Title: Liver lipids of Western diet-fed wild-type and liver ACLY knockout mice given bempedoic acid or vehicle

Wild-type mice and mice lacking ATP citrate lyase (ACLY) in hepatocytes were fed a Western diet for six weeks. During the last three weeks they received bempedoic acid (10 mg/kg) or vehicle by daily oral gavage, and freeze-clamped livers were profiled by reversed-phase LC-MS lipidomics. ACLY makes cytosolic acetyl-CoA for de novo lipogenesis. Bempedoic acid is a cholesterol-lowering drug that inhibits ACLY in the liver, so the design tests whether its effect on liver fat depends on that enzyme. Contrary to the usual account, the study found that losing hepatic ACLY worsened steatosis and that the drug still reduced liver triglyceride in knockout mice. This indicates that the drug's effect on liver fat does not act through hepatic ACLY.

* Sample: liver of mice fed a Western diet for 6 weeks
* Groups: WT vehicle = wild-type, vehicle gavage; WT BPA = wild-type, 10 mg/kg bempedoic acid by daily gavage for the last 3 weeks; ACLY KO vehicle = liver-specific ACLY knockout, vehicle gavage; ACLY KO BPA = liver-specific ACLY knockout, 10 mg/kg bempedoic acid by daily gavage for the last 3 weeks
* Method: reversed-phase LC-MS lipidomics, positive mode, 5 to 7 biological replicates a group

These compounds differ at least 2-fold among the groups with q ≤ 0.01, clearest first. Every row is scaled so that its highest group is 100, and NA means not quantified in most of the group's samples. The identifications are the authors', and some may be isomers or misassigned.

Compound	WT vehicle	WT BPA	ACLY KO vehicle	ACLY KO BPA
TG 50:4	11	1	100	2
TG 50:3	19	4	100	5
DG 34:3	7	4	100	5
TG 52:4	27	6	100	3
DG 34:2	14	6	100	7
DG 32:2	11	4	100	6
TG 53:3	35	9	100	7
DG 36:1	21	7	100	6
DG 36:2	30	11	100	8
TG 52:5	17	6	100	4
DG 34:1	24	9	100	10
DG 38:7	13	5	100	4
TG 49:2	25	9	100	10
DG 32:0	23	8	100	8
TG 49:3	15	6	100	6
DG 36:3	34	13	100	11
DG 40:2	12	7	100	6
TG 48:3	16	5	100	4
TG 55:4	42	16	100	7
TG 51:2	38	11	100	12
TG 54:2	58	18	100	12
TG 54:4	40	9	100	7
TG 47:2	20	5	100	8
TG 52:2	38	10	100	10
DG 30:2	46	9	100	15
TG 55:3	58	21	100	11
TG 48:2	33	11	100	13
TG 50:5	35	12	100	11
TG 45:2	23	7	100	13
DG 38:6	20	12	100	14
TG 47:1	31	11	100	15
TG 46:2	25	11	100	14
TG 45:1	28	10	100	18
DG 36:5	23	18	100	22
TG 44:2	21	11	100	17
TG 45:3	32	11	100	16
TG 56:9	100	14	94	14
TG 54:7	100	21	60	22
TG 56:7	100	30	62	22
TG 57:8	100	16	61	15

Most of the changing triglycerides and diacylglycerols are highest in the vehicle-treated knockout livers and lower, often several-fold, in vehicle-treated wild-type livers. Both bempedoic acid groups sit lowest, which points to the drug lowering stored glycerolipids whether or not hepatic ACLY is present. Values are relative intensities per species, so they compare groups for a given lipid rather than giving amounts between lipids.